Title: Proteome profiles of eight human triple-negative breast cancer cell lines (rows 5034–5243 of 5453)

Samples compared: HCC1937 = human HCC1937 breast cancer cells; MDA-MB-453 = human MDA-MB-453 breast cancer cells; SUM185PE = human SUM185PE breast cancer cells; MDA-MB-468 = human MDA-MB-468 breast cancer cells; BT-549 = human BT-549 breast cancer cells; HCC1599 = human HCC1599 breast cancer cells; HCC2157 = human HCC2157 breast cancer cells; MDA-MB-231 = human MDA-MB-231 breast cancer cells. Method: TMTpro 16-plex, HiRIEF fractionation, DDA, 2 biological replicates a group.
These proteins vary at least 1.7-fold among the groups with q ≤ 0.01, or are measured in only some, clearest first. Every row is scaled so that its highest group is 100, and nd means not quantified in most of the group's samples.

gene,protein_name,HCC1937,MDA-MB-453,SUM185PE,MDA-MB-468,BT-549,HCC1599,HCC2157,MDA-MB-231
NT5DC3,5'-nucleotidase domain-containing protein 3,57,54,55,76,100,95,71,95
TMEM97,Sigma intracellular receptor 2,65,91,83,56,68,91,100,77
RAD54L,DNA repair and recombination protein RAD54-like,57,100,51,81,93,87,88,68
RECQL4,ATP-dependent DNA helicase Q4,93,100,53,60,89,100,77,64
PMM1,Phosphomannomutase 1,58,72,78,100,62,56,59,50
TMEM132A,Transmembrane protein 132A,57,64,64,57,75,100,70,59
CTSF,cathepsin F,54,57,54,61,58,64,100,55
HAGHL,hydroxyacylglutathione hydrolase like,73,97,85,75,56,98,100,78
RFWD3,E3 ubiquitin-protein ligase RFWD3,73,64,49,100,71,68,79,60
ENSP00000477208.1,novel transcript,69,52,66,100,93,73,58,53
GLMP,Glycosylated lysosomal membrane protein,57,57,55,55,77,56,100,57
RSU1,Ras suppressor protein 1,64,52,64,69,85,64,100,60
BCL7A,B-cell CLL/lymphoma 7 protein family member A,69,55,100,66,72,72,54,56
ELP5,Elongator complex protein 5,71,85,49,77,78,82,69,100
TEX264,Testis-expressed protein 264,100,81,61,51,73,59,58,89
MTERF1,mitochondrial transcription termination factor 1,61,71,72,64,56,76,100,72
CREBZF,CREB/ATF bZIP transcription factor,88,97,59,100,97,87,55,100
LYSMD1,LysM and putative peptidoglycan-binding domain-containing protein 1,49,100,64,65,70,64,86,51
MMGT1,ER membrane protein complex subunit 5,100,54,65,60,83,52,56,56
SPTLC2,Serine palmitoyltransferase 2,47,100,75,48,53,53,80,74
ALDH18A1,Delta-1-pyrroline-5-carboxylate synthase,47,100,80,66,91,71,73,80
GET1,Guided entry of tail-anchored proteins factor 1,48,64,62,57,64,67,100,57
ACBD6,acyl-CoA binding domain containing 6,82,61,59,82,77,89,57,100
RAVER2,Ribonucleoprotein PTB-binding 2,77,57,70,80,68,100,69,61
PISD,"Phosphatidylserine decarboxylase proenzyme, mitochondrial",59,72,100,77,52,62,80,57
KIF20B,Kinesin-like protein KIF20B,61,77,49,64,58,100,48,73
CD9,CD9 molecule,98,100,78,62,55,52,57,64
WASHC2C,WASH complex subunit 2C,80,63,100,55,80,59,49,65
MTFR2,Mitochondrial fission regulator 2,100,73,53,83,89,90,65,69
DCAF10,DDB1- and CUL4-associated factor 10,49,65,100,81,58,70,89,66
USP34,Ubiquitin carboxyl-terminal hydrolase 34,50,61,55,65,56,100,99,56
TCAF1,TRPM8 channel-associated factor 1,51,100,50,74,68,62,81,75
PASK,PAS domain-containing serine/threonine-protein kinase,54,89,75,94,100,64,65,62
ZMIZ2,Zinc finger MIZ domain-containing protein 2,69,57,47,100,78,82,71,80
ANKRD40,Ankyrin repeat domain-containing protein 40,70,100,54,65,52,67,49,61
CDC45,Cell division control protein 45 homolog,52,100,50,67,63,70,89,65
PHB2,Prohibitin-2,74,77,68,54,68,67,100,69
MRPL21,Large ribosomal subunit protein bL21m,55,73,68,69,67,67,100,76
STOML1,Stomatin-like protein 1,78,100,87,56,75,89,86,98
AKIRIN2,Akirin-2,87,60,47,72,100,90,66,53
OCRL,Inositol polyphosphate 5-phosphatase OCRL,55,56,47,90,100,55,76,83
SMARCD1,SWI/SNF-related matrix-associated actin-dependent regulator of chromatin subfamily D member 1,63,71,77,59,100,61,58,54
HINT2,Adenosine 5'-monophosphoramidase HINT2,100,53,47,81,49,47,60,52
LPGAT1,Acyl-CoA:lysophosphatidylglycerol acyltransferase 1,71,57,68,87,57,58,100,61
ZFYVE27,Protrudin,74,65,100,71,64,61,52,80
PHF12,PHD finger protein 12,56,100,58,62,62,73,66,65
ANKRD13A,Ankyrin repeat domain-containing protein 13A,98,66,74,70,63,56,67,100
CFAP97,cilia and flagella associated protein 97,99,66,100,63,90,59,52,76
CNNM2,Metal transporter CNNM2,47,61,100,50,71,57,50,48
IRF2BPL,Probable E3 ubiquitin-protein ligase IRF2BPL,85,100,77,54,64,73,78,69
CMPK1,UMP-CMP kinase,80,48,86,100,70,54,97,63
USP33,Ubiquitin carboxyl-terminal hydrolase 33,54,68,56,85,100,54,92,69
SLC25A23,Mitochondrial adenyl nucleotide antiporter SLC25A23,67,100,66,56,68,88,100,71
C11orf24,Uncharacterized protein C11orf24,53,48,62,67,100,76,75,60
DNA2,DNA replication helicase/nuclease 2,53,88,56,75,70,88,100,70
EIF2AK1,Eukaryotic translation initiation factor 2-alpha kinase 1,77,87,100,94,88,56,62,80
AKAP8,A-kinase anchoring protein 8,100,61,55,68,56,70,63,48
TTPAL,Alpha-tocopherol transfer protein-like,100,50,52,57,69,54,56,62
CRYL1,Lambda-crystallin homolog,66,82,75,76,54,99,79,100
GATAD2B,GATA zinc finger domain containing 2B,64,96,73,71,63,100,77,52
SDCCAG8,Serologically defined colon cancer antigen 8,100,86,51,75,56,85,61,56
MYB,Transcriptional activator Myb,62,100,70,75,47,82,78,60
FAM120B,Constitutive coactivator of peroxisome proliferator-activated receptor gamma,51,76,74,59,72,70,69,100
RBBP4,Histone-binding protein RBBP4,65,100,77,74,89,78,79,58
RRS1,Ribosome biogenesis regulatory protein homolog,94,55,58,70,95,100,76,58
MORF4L1,Mortality factor 4-like protein 1,75,62,63,50,66,100,74,50
CDK5RAP3,CDK5 regulatory subunit-associated protein 3,100,68,62,62,51,59,71,54
SMAP1,Stromal membrane-associated protein 1,74,100,55,97,71,69,67,82
TBK1,TANK binding kinase 1,49,69,68,67,100,54,59,74
EIF4ENIF1,Eukaryotic translation initiation factor 4E transporter,78,100,84,75,69,80,64,48
CYC1,"Cytochrome c1, heme protein, mitochondrial",93,84,65,57,95,100,98,71
RNF115,E3 ubiquitin-protein ligase RNF115,66,48,66,96,53,79,100,57
MFSD5,major facilitator superfamily domain containing 5,57,72,76,57,100,64,68,73
MSANTD3,Myb/SANT-like DNA-binding domain-containing protein 3,70,52,81,63,100,69,52,91
ZNF292,Zinc finger protein 292,56,54,54,70,74,69,100,56
MAFK,Transcription factor MafK,100,53,53,99,74,79,76,75
UCK1,Uridine-cytidine kinase 1,58,100,66,75,75,70,65,65
CYB5R4,Cytochrome b5 reductase 4,57,59,70,100,94,68,64,68
GALNT18,Polypeptide N-acetylgalactosaminyltransferase 18,84,76,81,91,49,71,100,94
CUL3,Cullin-3,52,85,100,74,60,90,70,61
UBAP2L,Ubiquitin-associated protein 2-like,69,63,56,65,73,100,77,79
EXT2,Exostosin-2,63,68,61,100,85,55,85,99
NCOA6,Nuclear receptor coactivator 6,73,75,100,61,54,83,70,53
YJU2B,Probable splicing factor YJU2B,73,79,58,71,60,100,67,63
XRCC5,X-ray repair cross-complementing protein 5,54,100,75,66,68,84,95,71
AAK1,AP2 associated kinase 1,79,52,62,100,82,59,54,79
TAB2,TGF-beta-activated kinase 1 and MAP3K7-binding protein 2,75,72,71,87,100,97,52,92
ERCC1,DNA excision repair protein ERCC-1,94,95,82,53,84,100,75,74
CHUK,Inhibitor of nuclear factor kappa-B kinase subunit alpha,54,80,95,73,97,65,68,100
FADS1,fatty acid desaturase 1,78,62,72,53,92,66,100,89
AHCYL2,Adenosylhomocysteinase 3,63,69,76,75,65,56,100,64
SDAD1,Protein SDA1 homolog,65,67,71,54,62,85,54,100
OGT,UDP-N-acetylglucosamine--peptide N-acetylglucosaminyltransferase 110 kDa subunit,54,91,67,91,88,98,100,88
MAPK8,Mitogen-activated protein kinase 8,54,64,100,81,81,85,92,86
PDE12,phosphodiesterase 12,54,69,65,55,69,79,100,95
KIF24,Kinesin-like protein KIF24,82,79,54,55,100,63,75,74
CEP20,Centrosomal protein 20,85,55,49,59,100,50,50,74
CCP110,Centriolar coiled-coil protein of 110 kDa,86,100,57,82,97,76,72,84
MBD1,Methyl-CpG-binding domain protein 1,56,100,59,71,70,70,85,71
ITM2C,integral membrane protein 2C,80,56,70,64,100,85,87,84
DECR2,"2,4-dienoyl-CoA reductase 2",70,88,49,61,92,84,100,90
SLX9,Ribosome biogenesis protein SLX9 homolog,77,49,57,82,65,100,91,67
ADISSP,Adipose-secreted signaling protein,78,57,84,76,92,71,100,79
ATP6V1B2,"V-type proton ATPase subunit B, brain isoform",66,65,100,60,82,55,78,69
INTS5,Integrator complex subunit 5,50,100,72,73,75,70,80,68
WDR46,WD repeat-containing protein 46,56,64,68,80,72,100,93,79
NOSIP,Nitric oxide synthase-interacting protein,83,84,55,100,76,74,55,66
HDGF,Hepatoma-derived growth factor,91,61,78,56,56,100,50,48
CHST11,Carbohydrate sulfotransferase 11,84,73,84,77,86,57,57,100
RCC2,Protein RCC2,52,67,57,57,58,52,100,51
RAB15,Ras-related protein Rab-15,56,66,95,67,67,62,100,55
RPS6KA4,ribosomal protein S6 kinase A4,71,66,56,68,49,58,100,81
RPGRIP1L,RPGRIP1 like,76,65,61,100,93,54,57,77
UBASH3A,ubiquitin associated and SH3 domain containing A,66,49,57,90,100,68,68,71
PTPN3,Tyrosine-protein phosphatase non-receptor type 3,57,55,100,75,51,72,86,60
FCHSD2,F-BAR and double SH3 domains protein 2,73,94,53,100,74,71,77,75
MYO1C,Unconventional myosin-Ic,77,70,86,73,100,49,64,97
PSTPIP2,Proline-serine-threonine phosphatase-interacting protein 2,67,100,55,53,84,96,88,83
CHAC2,Glutathione-specific gamma-glutamylcyclotransferase 2,86,77,52,100,77,84,69,69
LRRC45,Leucine-rich repeat-containing protein 45,78,100,58,77,51,58,52,56
RPS6KB1,Ribosomal protein S6 kinase beta-1,66,100,65,64,56,63,72,82
TRMT11,tRNA (guanine(10)-N(2))-methyltransferase TRMT11,89,76,53,100,75,93,89,78
CBR3,Carbonyl reductase [NADPH] 3,75,84,50,98,100,76,62,70
NSMAF,Protein FAN,64,58,56,50,86,73,100,68
DOCK4,Dedicator of cytokinesis protein 4,51,63,86,58,77,57,84,100
CNOT2,CCR4-NOT transcription complex subunit 2,86,84,100,65,73,70,56,67
NRDC,Nardilysin,49,70,53,92,100,58,70,75
PTPRF,Receptor-type tyrosine-protein phosphatase F,66,90,56,69,63,59,100,59
HSPG2,Basement membrane-specific heparan sulfate proteoglycan core protein,96,53,75,65,58,59,100,84
ANKRD12,Ankyrin repeat domain-containing protein 12,80,100,82,89,61,83,56,65
GLG1,Golgi apparatus protein 1,54,85,78,100,82,54,67,72
OTUD1,OTU domain-containing protein 1,100,64,62,53,50,58,67,61
PRELP,Prolargin,83,81,100,85,63,64,57,58
MYBBP1A,Myb-binding protein 1A,65,53,53,56,100,74,68,81
DNAJC28,DnaJ homolog subfamily C member 28,75,100,65,89,68,79,98,48
SPRING1,SREBP regulating gene protein,72,75,100,63,61,51,58,55
MRPS30,Large ribosomal subunit protein mL65,56,73,62,65,69,71,100,82
PIK3CB,"Phosphatidylinositol 4,5-bisphosphate 3-kinase catalytic subunit beta isoform",56,64,78,64,66,99,100,54
ING1,Inhibitor of growth protein 1,100,49,53,99,85,73,48,50
FEM1C,Protein fem-1 homolog C,59,100,66,75,68,57,63,70
DRG2,developmentally regulated GTP binding protein 2,68,76,60,87,96,56,71,100
CCS,copper chaperone for superoxide dismutase,77,95,58,78,51,83,100,82
CHAMP1,Chromosome alignment-maintaining phosphoprotein 1,69,88,88,74,73,100,56,74
C9orf40,Uncharacterized protein C9orf40,100,50,86,79,94,69,72,76
TIMM17B,Mitochondrial import inner membrane translocase subunit Tim17-B,71,83,90,100,66,56,83,82
ZC3H15,Zinc finger CCCH domain-containing protein 15,100,57,77,90,57,59,50,62
FANCE,FA complementation group E,63,63,54,69,57,69,100,63
TACO1,Translational activator of cytochrome c oxidase 1,76,68,71,57,62,80,100,75
TRIM56,E3 ubiquitin-protein ligase TRIM56,65,52,68,85,86,68,69,100
ZNF580,Zinc finger protein 580,54,65,76,64,74,68,100,72
CDC42BPA,CDC42 binding protein kinase alpha,62,90,59,63,69,86,49,100
OTUD6B,Deubiquitinase OTUD6B,100,53,68,59,90,87,77,59
MKNK2,MAP kinase-interacting serine/threonine-protein kinase 2,61,78,100,64,65,59,63,50
PAAF1,Proteasomal ATPase-associated factor 1,52,100,55,85,64,90,71,91
LTA4H,Leukotriene A-4 hydrolase,70,93,95,60,56,70,59,100
SRBD1,S1 RNA-binding domain-containing protein 1,50,100,65,77,57,89,65,72
RNF149,E3 ubiquitin-protein ligase RNF149,59,56,60,57,100,69,92,67
TESK2,Dual specificity testis-specific protein kinase 2,66,100,61,56,56,53,56,58
INO80B,INO80 complex subunit B,73,82,73,57,53,100,64,58
PTK2,Focal adhesion kinase 1,92,62,86,49,90,100,98,82
RPP30,Ribonuclease P protein subunit p30,53,100,60,92,98,89,74,84
COX18,"Cytochrome c oxidase assembly protein COX18, mitochondrial",75,69,87,67,64,50,72,100
DIS3L2,DIS3-like exonuclease 2,54,91,60,68,61,87,68,100
GGA3,"golgi associated, gamma adaptin ear containing, ARF binding protein 3",77,100,68,72,49,65,57,65
IPO11,Importin-11,51,72,68,65,100,75,90,98
PPP2R5E,Serine/threonine-protein phosphatase 2A 56 kDa regulatory subunit epsilon isoform,94,91,95,86,88,70,53,100
TMEM102,Transmembrane protein 102,83,83,100,81,66,84,56,57
HSCB,Iron-sulfur cluster co-chaperone protein HscB,76,100,60,56,79,54,50,53
NFXL1,NF-X1-type zinc finger protein NFXL1,53,59,80,49,53,100,94,66
NEK7,Serine/threonine-protein kinase Nek7,86,79,100,65,98,71,56,89
JOSD1,Josephin domain containing 1,76,69,76,53,100,68,52,68
HEXIM2,Protein HEXIM2,100,75,68,61,49,57,52,55
MGAT2,"Alpha-1,6-mannosyl-glycoprotein 2-beta-N-acetylglucosaminyltransferase",66,71,59,51,100,58,58,83
VDAC3,Non-selective voltage-gated ion channel VDAC3,60,71,87,54,87,100,78,59
DMAC2L,"ATP synthase subunit s, mitochondrial",100,57,70,56,50,63,51,65
GRAMD1A,Protein Aster-A,51,56,64,71,71,100,60,57
TRAF3,TNF receptor associated factor 3,51,70,63,55,100,59,68,66
PPIB,peptidylprolyl isomerase B,67,100,82,55,65,58,61,56
PAK6,Serine/threonine-protein kinase PAK 6,70,62,53,88,74,100,56,61
ARID1B,AT-rich interactive domain-containing protein 1B,54,100,85,70,92,90,77,56
NDUFA11,NADH dehydrogenase [ubiquinone] 1 alpha subcomplex subunit 11,55,73,65,67,63,67,100,61
LPP,Lipoma-preferred partner,100,60,54,56,56,63,50,89
ATP6V1A,V-type proton ATPase catalytic subunit A,74,73,100,81,75,56,88,67
RPUSD3,Mitochondrial mRNA pseudouridine synthase RPUSD3,82,56,73,69,58,90,100,70
FAM117B,Protein FAM117B,54,72,84,91,49,100,68,51
UBFD1,ubiquitin family domain containing 1,100,78,80,49,67,61,57,61
PKN1,Serine/threonine-protein kinase N1,67,70,55,62,51,53,75,100
YWHAE,14-3-3 protein epsilon,100,54,80,64,87,54,61,74
EIF5A,Eukaryotic translation initiation factor 5A-1,81,55,68,61,100,72,68,69
DDX10,Probable ATP-dependent RNA helicase DDX10,60,64,58,90,74,92,82,100
GPKOW,G-patch domain and KOW motifs-containing protein,71,65,51,100,69,69,60,69
PFKL,"ATP-dependent 6-phosphofructokinase, liver type",49,92,99,75,53,69,100,74
ADCK1,aarF domain containing kinase 1,78,86,100,90,62,53,88,57
CSTF3,Cleavage stimulation factor subunit 3,53,96,53,62,65,100,74,83
ZNF106,Zinc finger protein 106,65,100,55,91,63,84,63,66
PLK1,Serine/threonine-protein kinase PLK1,71,87,50,78,89,100,84,76
CKS2,Cyclin-dependent kinases regulatory subunit 2,87,55,49,85,100,88,73,82
SLC25A12,"Electrogenic aspartate/glutamate antiporter SLC25A12, mitochondrial",77,88,73,65,65,81,100,56
MRPL20,Large ribosomal subunit protein bL20m,55,73,64,71,71,72,100,78
PPM1G,Protein phosphatase 1G,70,62,100,84,56,68,80,64
AP4S1,AP-4 complex subunit sigma-1,79,89,100,64,75,49,58,87
FAM193A,family with sequence similarity 193 member A,64,79,80,68,76,100,52,68
SEL1L,Protein sel-1 homolog 1,53,100,94,54,66,65,69,91
JADE1,Protein Jade-1,57,100,61,65,78,79,76,68
AASDHPPT,L-aminoadipate-semialdehyde dehydrogenase-phosphopantetheinyl transferase,84,68,63,94,85,57,84,100
MYO19,Unconventional myosin-XIX,58,80,65,73,51,53,100,88
WASHC1,WASH complex subunit 1,92,100,98,74,87,74,55,88
METTL14,N(6)-adenosine-methyltransferase non-catalytic subunit METTL14,85,69,100,59,86,57,56,81
ZRANB3,zinc finger RANBP2-type containing 3,71,85,50,63,75,77,100,62
PLCB3,"1-phosphatidylinositol 4,5-bisphosphate phosphodiesterase beta-3",65,85,100,73,55,70,86,64